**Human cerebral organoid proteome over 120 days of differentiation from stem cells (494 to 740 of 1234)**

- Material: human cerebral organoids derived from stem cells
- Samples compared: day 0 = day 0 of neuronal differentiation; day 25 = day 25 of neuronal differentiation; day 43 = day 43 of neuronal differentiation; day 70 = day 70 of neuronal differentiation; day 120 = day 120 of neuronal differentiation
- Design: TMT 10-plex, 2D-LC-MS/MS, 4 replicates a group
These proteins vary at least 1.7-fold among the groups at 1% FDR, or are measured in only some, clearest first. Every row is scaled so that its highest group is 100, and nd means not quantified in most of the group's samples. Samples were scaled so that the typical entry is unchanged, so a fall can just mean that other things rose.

| symbol | protein | day 0 | day 25 | day 43 | day 70 | day 120 |
| --- | --- | --- | --- | --- | --- | --- |
| MRPL14 | Large ribosomal subunit protein uL14m | 100 | 70 | 46 | 39 | 37 |
| RAB5A | Ras-related protein Rab-5A | 38 | 56 | 72 | 85 | 100 |
| DCTN1 | Dynactin subunit 1 | 48 | 61 | 85 | 100 | 94 |
| BANF1 | Barrier-to-autointegration factor | 59 | 100 | 67 | 50 | 49 |
| PTPN11 | Tyrosine-protein phosphatase non-receptor type 11 | 51 | 59 | 65 | 88 | 100 |
| MCM6 | DNA replication licensing factor MCM6 | 100 | 66 | 58 | 42 | 45 |
| ALDH5A1 | Succinate-semialdehyde dehydrogenase, mitochondrial | 43 | 49 | 50 | 68 | 100 |
| EEF1G | Elongation factor 1-gamma | 55 | 62 | 74 | 89 | 100 |
| NUP62 | Nuclear pore glycoprotein p62 | 100 | 85 | 74 | 56 | 53 |
| EHD1 | EH domain-containing protein 1 | 49 | 56 | 73 | 97 | 100 |
| GNAS | Guanine nucleotide-binding protein G(s) subunit alpha isoforms XLas | 41 | 68 | 79 | 100 | 96 |
| PACS1 | Phosphofurin acidic cluster sorting protein 1 | 52 | 54 | 63 | 90 | 100 |
| WNT8B | Protein Wnt-8b | 28 | 100 | 50 | 51 | 43 |
| RBMX | RNA-binding motif protein, X chromosome | 67 | 100 | 77 | 52 | 42 |
| RPS26/RPS26P11 | Small ribosomal subunit protein eS26 | 100 | 70 | 58 | 50 | 50 |
| CLTC | Clathrin heavy chain 1 | 63 | 56 | 69 | 89 | 100 |
| UBE2C | Ubiquitin-conjugating enzyme E2 C | 100 | 79 | 77 | 51 | 41 |
| ACLY | ATP-citrate synthase | 100 | 54 | 64 | 60 | 56 |
| MRPS11 | Small ribosomal subunit protein uS11m | 100 | 72 | 62 | 54 | 50 |
| CBX8 | Chromobox protein homolog 8 | 45 | 90 | 87 | 100 | 95 |
| NOC2L | Nucleolar complex protein 2 homolog | 100 | 70 | 53 | 48 | 44 |
| MCCC2 | Methylcrotonoyl-CoA carboxylase beta chain, mitochondrial | 100 | 71 | 58 | 48 | 49 |
| EPHB2 | Ephrin type-B receptor 2 | 42 | 56 | 66 | 98 | 100 |
| VPS35 | Vacuolar protein sorting-associated protein 35 | 54 | 63 | 77 | 96 | 100 |
| PGD | 6-phosphogluconate dehydrogenase, decarboxylating | 54 | 71 | 84 | 100 | 91 |
| NUCKS1 | Nuclear ubiquitous casein and cyclin-dependent kinase substrate 1 | 46 | 55 | 100 | 100 | 74 |
| NUP155 | Nuclear pore complex protein Nup155 | 93 | 100 | 67 | 57 | 55 |
| UFM1 | Ubiquitin-fold modifier 1 | 51 | 57 | 79 | 94 | 100 |
| H1-4 | Histone H1.4 | 24 | 100 | 34 | 21 | 22 |
| CHD1 | Chromodomain-helicase-DNA-binding protein 1 | 96 | 100 | 54 | 38 | 31 |
| TAGLN3 | Transgelin-3 | 32 | 68 | 100 | 91 | 70 |
| CASK | Peripheral plasma membrane protein CASK | 48 | 57 | 72 | 99 | 100 |
| CADPS | Calcium-dependent secretion activator 1 | 50 | 61 | 77 | 94 | 100 |
| ACIN1 | Apoptotic chromatin condensation inducer in the nucleus | 73 | 100 | 73 | 55 | 49 |
| YARS2 | Tyrosine--tRNA ligase, mitochondrial | 100 | 62 | 52 | 49 | 50 |
| RPL15 | Large ribosomal subunit protein eL15 | 100 | 72 | 66 | 55 | 52 |
| FSD1 | Fibronectin type III and SPRY domain-containing protein 1 | 52 | 59 | 74 | 96 | 100 |
| PGLS | 6-phosphogluconolactonase | 55 | 73 | 80 | 91 | 100 |
| ZMYND8 | Zinc finger MYND-type containing 8 | 100 | 86 | 65 | 57 | 55 |
| MRPL3 | Large ribosomal subunit protein uL3m | 100 | 73 | 57 | 47 | 45 |
| MRPS27 | Small ribosomal subunit protein mS27 | 100 | 71 | 58 | 55 | 51 |
| NCS1 | Neuronal calcium sensor 1 | 36 | 44 | 53 | 100 | 100 |
| RPL23A | Large ribosomal subunit protein uL23 | 100 | 82 | 59 | 52 | 55 |
| HSP90B1 | Endoplasmin | 100 | 68 | 63 | 52 | 53 |
| HNRNPDL | Heterogeneous nuclear ribonucleoprotein D-like | 65 | 100 | 83 | 57 | 45 |
| TRAM1 | Translocating chain-associated membrane protein 1 | 84 | 100 | 57 | 44 | 36 |
| RCOR2 | REST corepressor 2 | 100 | 92 | 82 | 59 | 54 |
| DPYSL2 | Dihydropyrimidinase-related protein 2 | 38 | 43 | 65 | 100 | 98 |
| STOML2 | Stomatin-like protein 2, mitochondrial | 91 | 100 | 76 | 58 | 53 |
| SFXN3 | Sideroflexin-3 | 46 | 74 | 76 | 90 | 100 |
| ITGB1 | Integrin beta-1 | 97 | 100 | 75 | 58 | 51 |
| MCU | Calcium uniporter protein, mitochondrial | 100 | 68 | 51 | 47 | 48 |
| RALGAPA1 | Ral GTPase-activating protein subunit alpha-1 | 100 | 46 | 43 | 31 | 44 |
| NOMO2/NOMO3/NOMO1 | BOS complex subunit NOMO2 | 100 | 69 | 59 | 55 | 55 |
| SMC4 | Structural maintenance of chromosomes protein 4 | 100 | 81 | 77 | 55 | 48 |
| EBF1/EBF2 | Transcription factor COE1 | 44 | 72 | 80 | 100 | 79 |
| EPB41L3 | Band 4.1-like protein 3 | 44 | 64 | 78 | 88 | 100 |
| NUP210 | Nuclear pore membrane glycoprotein 210 | 93 | 100 | 71 | 56 | 51 |
| MAP2 | Microtubule-associated protein 2 | 30 | 38 | 58 | 96 | 100 |
| MAP1A | Microtubule-associated protein 1A | 44 | 56 | 67 | 86 | 100 |
| NUP37 | Nucleoporin Nup37 | 100 | 67 | 44 | 33 | 34 |
| PPME1 | Protein phosphatase methylesterase 1 | 55 | 65 | 79 | 100 | 100 |
| MRPL1 | Large ribosomal subunit protein uL1m | 100 | 83 | 69 | 57 | 53 |
| LPCAT1 | Lysophosphatidylcholine acyltransferase 1 | 100 | 63 | 55 | 61 | 58 |
| TMTC4 | Protein O-mannosyl-transferase TMTC4 | 38 | 100 | 85 | 91 | 78 |
| RPL29 | Large ribosomal subunit protein eL29 | 100 | 77 | 59 | 41 | 35 |
| SCO1 | Protein SCO1 homolog, mitochondrial | 100 | 62 | 56 | 37 | 43 |
| FLNB | Filamin-B | 100 | 63 | 53 | 45 | 45 |
| UTP14A | U3 small nucleolar RNA-associated protein 14 homolog A | 100 | 57 | 43 | 37 | 40 |
| EIF4A1 | Eukaryotic initiation factor 4A-I | 100 | 62 | 63 | 59 | 55 |
| PDXK | Pyridoxal kinase | 52 | 52 | 55 | 79 | 100 |
| ILF3 | Interleukin enhancer-binding factor 3 | 63 | 100 | 82 | 62 | 50 |
| RAB13 | Ras-related protein Rab-13 | 100 | 58 | 44 | 41 | 35 |
| AGRN | Agrin | 51 | 80 | 91 | 87 | 100 |
| PHF6 | PHD finger protein 6 | 66 | 100 | 67 | 45 | 40 |
| UBR5 | E3 ubiquitin-protein ligase UBR5 | 100 | 63 | 65 | 57 | 55 |
| BOP1 | Ribosome biogenesis protein BOP1 | 100 | 80 | 57 | 49 | 45 |
| NUP153 | Nuclear pore complex protein Nup153 | 100 | 84 | 58 | 49 | 40 |
| SSR1 | Translocon-associated protein subunit alpha | 100 | 90 | 62 | 54 | 55 |
| CAP1 | Adenylyl cyclase-associated protein 1 | 55 | 58 | 83 | 98 | 100 |
| KIF5B | Kinesin-1 heavy chain | 52 | 72 | 100 | 95 | 88 |
| TRIM2 | Tripartite motif-containing protein 2 | 64 | 53 | 71 | 96 | 100 |
| MRPL4 | Large ribosomal subunit protein uL4m | 100 | 78 | 63 | 52 | 52 |
| MRPS22 | Small ribosomal subunit protein mS22 | 100 | 64 | 58 | 50 | 47 |
| CYFIP2 | Cytoplasmic FMR1-interacting protein 2 | 53 | 66 | 72 | 93 | 100 |
| CCDC47 | PAT complex subunit CCDC47 | 100 | 78 | 62 | 53 | 55 |
| MSN | Moesin | 59 | 53 | 76 | 91 | 100 |
| RPL24 | Large ribosomal subunit protein eL24 | 100 | 85 | 59 | 48 | 51 |
| RPL3 | Large ribosomal subunit protein uL3 | 100 | 77 | 63 | 52 | 51 |
| EXOSC10 | Exosome complex component 10 | 100 | 80 | 72 | 54 | 50 |
| FABP1 | Fatty acid-binding protein, liver | 100 | 45 | 27 | 26 | 26 |
| CELSR2 | Cadherin EGF LAG seven-pass G-type receptor 2 | 47 | 87 | 100 | 75 | 70 |
| TRIM9 | E3 ubiquitin-protein ligase TRIM9 | 33 | 44 | 50 | 80 | 100 |
| H2BC4/H2BC12/H2BC14/… | Histone H2B type 1-C/E/F/G/I | 44 | 100 | 49 | 37 | 35 |
| MACROH2A2 | Core histone macro-H2A.2 | 34 | 100 | 53 | 54 | 56 |
| DNAJC2 | DnaJ homolog subfamily C member 2 | 100 | 54 | 52 | 45 | 43 |
| NRXN2 | Neurexin-2 | 38 | 45 | 59 | 95 | 100 |
| MSI2 | RNA-binding protein Musashi homolog 2 | 54 | 100 | 83 | 82 | 84 |
| ADGRL3 | Latrophilin-3 | 44 | 65 | 66 | 91 | 100 |
| RPL32 | Large ribosomal subunit protein eL32 | 100 | 74 | 65 | 57 | 57 |
| CBX5 | Chromobox protein homolog 5 | 66 | 100 | 84 | 57 | 48 |
| PRKCA | Protein kinase C alpha type | 44 | 66 | 68 | 81 | 100 |
| TIMM17B | Mitochondrial import inner membrane translocase subunit Tim17-B | 100 | 74 | 61 | 51 | 47 |
| COTL1 | Coactosin-like protein | 47 | 75 | 86 | 100 | 86 |
| CLIP2 | CAP-Gly domain-containing linker protein 2 | 51 | 48 | 65 | 91 | 100 |
| CACNA2D1 | Voltage-dependent calcium channel subunit alpha-2/delta-1 | 48 | 57 | 74 | 100 | 98 |
| ATP6V0A1 | V-type proton ATPase 116 kDa subunit a 1 | 63 | 56 | 70 | 91 | 100 |
| ATP11C | Phospholipid-transporting ATPase IG | 100 | 79 | 65 | 52 | 43 |
| GIT1 | ARF GTPase-activating protein GIT1 | 56 | 64 | 79 | 92 | 100 |
| ARHGAP35 | Rho GTPase-activating protein 35 | 57 | 64 | 78 | 100 | 98 |
| MRPL15 | Large ribosomal subunit protein uL15m | 100 | 63 | 62 | 54 | 50 |
| CHAMP1 | Chromosome alignment-maintaining phosphoprotein 1 | 67 | 100 | 75 | 58 | 47 |
| RPS24 | Small ribosomal subunit protein eS24 | 100 | 81 | 64 | 55 | 57 |
| ABI1 | Abl interactor 1 | 49 | 53 | 69 | 89 | 100 |
| EXOSC1 | Exosome complex component CSL4 | 100 | 77 | 67 | 52 | 45 |
| KAT7 | Histone acetyltransferase KAT7 | 76 | 100 | 67 | 52 | 46 |
| DNM3 | Dynamin-3 | 55 | 58 | 67 | 93 | 100 |
| RPL30 | Large ribosomal subunit protein eL30 | 100 | 78 | 73 | 59 | 57 |
| GLOD4 |  | 49 | 76 | 80 | 100 | 100 |
| FASTKD5 | FAST kinase domain-containing protein 5, mitochondrial | 100 | 60 | 53 | 49 | 45 |
| RPL38 | Large ribosomal subunit protein eL38 | 100 | 69 | 57 | 54 | 57 |
| SRP9 | Signal recognition particle 9 kDa protein | 72 | 100 | 93 | 65 | 53 |
| WIPI2 | WD repeat domain phosphoinositide-interacting protein 2 | 50 | 55 | 67 | 95 | 100 |
| RAB3D | Ras-related protein Rab-3D | 64 | 50 | 69 | 97 | 100 |
| BRIX1 | Ribosome biogenesis protein BRX1 homolog | 100 | 78 | 54 | 48 | 55 |
| CHCHD5 | Coiled-coil-helix-coiled-coil-helix domain-containing protein 5 | 60 | 100 | 73 | 57 | 45 |
| SH3BGRL | Adapter SH3BGRL | 41 | 55 | 72 | 95 | 100 |
| HMGB2 | High mobility group protein B2 | 47 | 92 | 100 | 63 | 48 |
| WASF1 | Actin-binding protein WASF1 | 40 | 51 | 67 | 100 | 90 |
| FDFT1 | Squalene synthase | 99 | 78 | 100 | 62 | 47 |
| TTC38 | Tetratricopeptide repeat protein 38 | 52 | 77 | 90 | 98 | 100 |
| B4DLN1 | Mitochondrial dicarboxylate carrier | 100 | 75 | 69 | 59 | 56 |
| SHTN1 | Shootin-1 | 50 | 47 | 52 | 80 | 100 |
| ATL1 | Atlastin-1 | 46 | 50 | 69 | 92 | 100 |
| CEP170 | Centrosomal protein of 170 kDa | 55 | 55 | 73 | 97 | 100 |
| KLC2 | Kinesin light chain 2 | 56 | 68 | 86 | 100 | 94 |
| TUBB | Tubulin beta chain | 53 | 67 | 83 | 100 | 89 |
| ELAVL2 | ELAV-like protein 2 | 45 | 82 | 100 | 98 | 96 |
| RRP9 | U3 small nucleolar RNA-interacting protein 2 | 100 | 89 | 65 | 57 | 55 |
| CYRIB | CYFIP-related Rac1 interactor B | 53 | 69 | 76 | 100 | 94 |
| PPP1R7 | Protein phosphatase 1 regulatory subunit 7 | 55 | 70 | 83 | 99 | 100 |
| YWHAB | 14-3-3 protein beta/alpha | 49 | 52 | 70 | 96 | 100 |
| ZMYM4 | Zinc finger MYM-type protein 4 | 77 | 100 | 75 | 59 | 54 |
| EPN1 | Epsin-1 | 55 | 51 | 71 | 95 | 100 |
| ESD | S-formylglutathione hydrolase | 52 | 67 | 84 | 95 | 100 |
| GDI2 | Rab GDP dissociation inhibitor beta | 52 | 59 | 82 | 100 | 94 |
| RRP12 | RRP12-like protein | 100 | 70 | 53 | 46 | 47 |
| NPEPPS | Puromycin-sensitive aminopeptidase | 57 | 65 | 76 | 98 | 100 |
| NRBP1 | Nuclear receptor-binding protein | 50 | 54 | 66 | 86 | 100 |
| LNPK | Endoplasmic reticulum junction formation protein lunapark | 50 | 72 | 88 | 98 | 100 |
| MRPL38 | Large ribosomal subunit protein mL38 | 100 | 70 | 60 | 53 | 52 |
| SORCS2 | VPS10 domain-containing receptor SorCS2 | 43 | 100 | 93 | 87 | 84 |
| EBNA1BP2 | Probable rRNA-processing protein EBP2 | 100 | 68 | 57 | 47 | 49 |
| H6PD | GDH/6PGL endoplasmic bifunctional protein | 40 | 100 | 79 | 72 | 70 |
| PPFIA3 | Liprin-alpha-3 | 42 | 41 | 61 | 92 | 100 |
| AFG3L2 | Mitochondrial inner membrane m-AAA protease component AFG3L2 | 100 | 71 | 64 | 58 | 55 |
| CD59 | CD59 glycoprotein | 52 | 79 | 72 | 92 | 100 |
| PHB1 | Prohibitin 1 | 100 | 74 | 61 | 54 | 55 |
| DNAJC10 | DnaJ homolog subfamily C member 10 | 100 | 88 | 74 | 60 | 54 |
| SRGAP3 | SLIT-ROBO Rho GTPase-activating protein 3 | 51 | 66 | 90 | 100 | 100 |
| CPE | Carboxypeptidase E | 43 | 57 | 77 | 92 | 100 |
| RPL37A | Large ribosomal subunit protein eL43 | 100 | 72 | 53 | 46 | 47 |
| NANS | N-acetylneuraminate-9-phosphate synthase | 66 | 56 | 66 | 80 | 100 |
| DNMT1 | DNA (cytosine-5)-methyltransferase 1 | 100 | 81 | 73 | 57 | 52 |
| NUTF2 | Nuclear transport factor 2 | 53 | 65 | 85 | 100 | 99 |
| FADS1 | Acyl-CoA (8-3)-desaturase | 100 | 93 | 82 | 55 | 53 |
| SNW1 | SNW domain-containing protein 1 | 75 | 100 | 78 | 55 | 47 |
| RPL21 | Large ribosomal subunit protein eL21 | 100 | 82 | 58 | 48 | 48 |
| RBM19 | Probable RNA-binding protein 19 | 100 | 76 | 63 | 53 | 50 |
| BCAT2 | Branched-chain-amino-acid aminotransferase, mitochondrial | 100 | 62 | 58 | 52 | 50 |
| ISYNA1 | Inositol-3-phosphate synthase 1 | 49 | 85 | 100 | 82 | 73 |
| DCXR | L-xylulose reductase | 55 | 95 | 100 | 87 | 94 |
| SH3GLB1 | Endophilin-B1 | 52 | 61 | 68 | 92 | 100 |
| NFASC | Neurofascin | 48 | 67 | 81 | 100 | 100 |
| RPL35 | Large ribosomal subunit protein uL29 | 100 | 74 | 47 | 39 | 39 |
| ADD2 | Beta-adducin | 54 | 55 | 72 | 100 | 95 |
| HK2 | Hexokinase-2 | 100 | 69 | 73 | 52 | 45 |
| NUP88 | Nuclear pore complex protein Nup88 | 100 | 95 | 74 | 61 | 57 |
| DNTTIP2 | Deoxynucleotidyltransferase terminal-interacting protein 2 | 100 | 82 | 57 | 46 | 47 |
| COA7 | Cytochrome c oxidase assembly factor 7 | 100 | 43 | 53 | 53 | 49 |
| PAWR | PRKC apoptosis WT1 regulator protein | 100 | 53 | 42 | 44 | 43 |
| POLR1C | DNA-directed RNA polymerases I and III subunit RPAC1 | 100 | 71 | 62 | 51 | 48 |
| SLC25A4 | ADP/ATP translocase 1 | 56 | 57 | 60 | 87 | 100 |
| HSDL1 | Inactive hydroxysteroid dehydrogenase-like protein 1 | 54 | 81 | 83 | 100 | 87 |
| LLGL1 | Lethal(2) giant larvae protein homolog 1 | 56 | 76 | 84 | 92 | 100 |
| RAB2A | Ras-related protein Rab-2A | 52 | 67 | 79 | 100 | 99 |
| RPL4 | Large ribosomal subunit protein uL4 | 100 | 68 | 62 | 51 | 51 |
| STT3B | Dolichyl-diphosphooligosaccharide--protein glycosyltransferase subunit STT3B | 68 | 100 | 66 | 59 | 56 |
| GNAI1 | Guanine nucleotide-binding protein G(i) subunit alpha-1 | 46 | 74 | 81 | 100 | 92 |
| ATP6V1E1 | V-type proton ATPase subunit E 1 | 64 | 57 | 76 | 95 | 100 |
| MTHFD1 | C-1-tetrahydrofolate synthase, cytoplasmic | 100 | 58 | 56 | 54 | 57 |
| RRAS2 | Ras-related protein R-Ras2 | 100 | 51 | 45 | 48 | 57 |
| HNRNPA2B1 | Heterogeneous nuclear ribonucleoproteins A2/B1 | 79 | 100 | 81 | 55 | 49 |
| DBN1 | Drebrin | 57 | 62 | 82 | 100 | 89 |
| MTMR1 | Phosphatidylinositol-3-phosphate phosphatase MTMR1 | 49 | 61 | 76 | 93 | 100 |
| PPP1R9B | Neurabin-2 | 54 | 62 | 78 | 100 | 99 |
| CXADR | Coxsackievirus and adenovirus receptor | 51 | 80 | 89 | 100 | 81 |
| DDX56 | Probable ATP-dependent RNA helicase DDX56 | 100 | 72 | 53 | 48 | 49 |
| HNRNPA1/HNRNPA1L2/HNRNPA1L3 | Heterogeneous nuclear ribonucleoprotein A1 | 85 | 100 | 82 | 59 | 52 |
| SORD | Sorbitol dehydrogenase | 50 | 48 | 66 | 79 | 100 |
| HNRNPAB | Heterogeneous nuclear ribonucleoprotein A/B | 93 | 100 | 85 | 59 | 50 |
| CORO1A | Coronin-1A | 40 | 49 | 73 | 100 | 97 |
| KIFC1 | Kinesin-like protein KIFC1 | 100 | 77 | 72 | 44 | 39 |
| AMPD2 | AMP deaminase 2 | 52 | 78 | 89 | 94 | 100 |
| CLGN | Calmegin | 48 | 100 | 85 | 71 | 71 |
| ATAD3B | ATPase family AAA domain-containing protein 3B | 100 | 65 | 57 | 51 | 56 |
| TRIM28 | Transcription intermediary factor 1-beta | 100 | 72 | 71 | 61 | 57 |
| GNAZ | Guanine nucleotide-binding protein G(z) subunit alpha | 52 | 58 | 69 | 95 | 100 |
| FGFBP3 | Fibroblast growth factor-binding protein 3 | 32 | 51 | 100 | 73 | 63 |
| RER1 | Protein RER1 | 49 | 52 | 61 | 89 | 100 |
| GLRX | Glutaredoxin-1 | 38 | 37 | 50 | 99 | 100 |
| GABARAPL2 | Gamma-aminobutyric acid receptor-associated protein-like 2 | 55 | 51 | 88 | 100 | 96 |
| MSI1 | RNA-binding protein Musashi homolog 1 | 53 | 100 | 91 | 65 | 57 |
| ACTR2 | Actin-related protein 2 | 51 | 54 | 65 | 91 | 100 |
| ANP32A | Acidic leucine-rich nuclear phosphoprotein 32 family member A | 49 | 72 | 91 | 100 | 90 |
| NEDD4L | E3 ubiquitin-protein ligase NEDD4-like | 54 | 54 | 68 | 100 | 93 |
| TMOD2 | Tropomodulin-2 | 49 | 50 | 65 | 92 | 100 |
| TMEM65 | Transmembrane protein 65 | 53 | 74 | 68 | 87 | 100 |
| RP2 | Protein XRP2 | 57 | 72 | 78 | 93 | 100 |
| SRGAP2 | SLIT-ROBO Rho GTPase-activating protein 2 | 42 | 51 | 55 | 90 | 100 |
| PALM | Paralemmin-1 | 54 | 85 | 88 | 100 | 94 |
| H2AC14/H2AC12/H2AC11/… | Histone H2A type 1-J | 42 | 100 | 48 | 31 | 31 |
| LANCL1 | Glutathione S-transferase LANCL1 | 51 | 59 | 74 | 91 | 100 |
| RPL27 | Large ribosomal subunit protein eL27 | 100 | 79 | 58 | 43 | 42 |
| BRK1 | Protein BRICK1 | 55 | 59 | 76 | 88 | 100 |
| SSBP1 | Single-stranded DNA-binding protein, mitochondrial | 100 | 70 | 63 | 53 | 54 |
| LCMT1 | Leucine carboxyl methyltransferase 1 | 55 | 64 | 69 | 98 | 100 |
| CSDE1 | Cold shock domain-containing protein E1 | 100 | 56 | 57 | 60 | 57 |
| MSL3/MSL3B | MSL complex subunit 3 | 42 | 100 | 76 | 64 | 52 |
| GDAP1 | Ganglioside-induced differentiation-associated protein 1 | 46 | 81 | 83 | 100 | 95 |
| EMILIN3 | EMILIN-3 | 38 | 100 | 89 | 53 | 51 |
| DPY30 | Protein dpy-30 homolog | 95 | 100 | 96 | 66 | 52 |
| VAMP2 | Vesicle-associated membrane protein 2 | 31 | 67 | 63 | 94 | 100 |
| ASNS | Asparagine synthetase [glutamine-hydrolyzing] | 100 | 74 | 82 | 67 | 54 |
| SERPINE2 | Glia-derived nexin | 45 | 44 | 54 | 59 | 100 |
| SH3GL1 | Endophilin-A2 | 52 | 54 | 67 | 83 | 100 |
| RAD23B | UV excision repair protein RAD23 homolog B | 52 | 74 | 100 | 93 | 89 |
| AKAP8 | A-kinase anchor protein 8 | 88 | 100 | 77 | 56 | 50 |
| NUP107 | Nuclear pore complex protein Nup107 | 100 | 98 | 70 | 57 | 56 |
| CRAT | Carnitine O-acetyltransferase | 48 | 72 | 71 | 88 | 100 |
| PNO1 | RNA-binding protein PNO1 | 100 | 70 | 64 | 51 | 50 |
| DYNC1LI1 | Cytoplasmic dynein 1 light intermediate chain 1 | 56 | 61 | 82 | 100 | 96 |
| RNF2 | E3 ubiquitin-protein ligase RING2 | 66 | 100 | 84 | 60 | 51 |
| RPLP2 | Large ribosomal subunit protein P2 | 100 | 66 | 73 | 59 | 54 |
| SNAP25 | Synaptosomal-associated protein 25 | 39 | 44 | 60 | 100 | 98 |
| SALL2 | Sal-like protein 2 | 100 | 52 | 43 | 39 | 39 |
| MAPK3 | Mitogen-activated protein kinase 3 | 53 | 61 | 77 | 92 | 100 |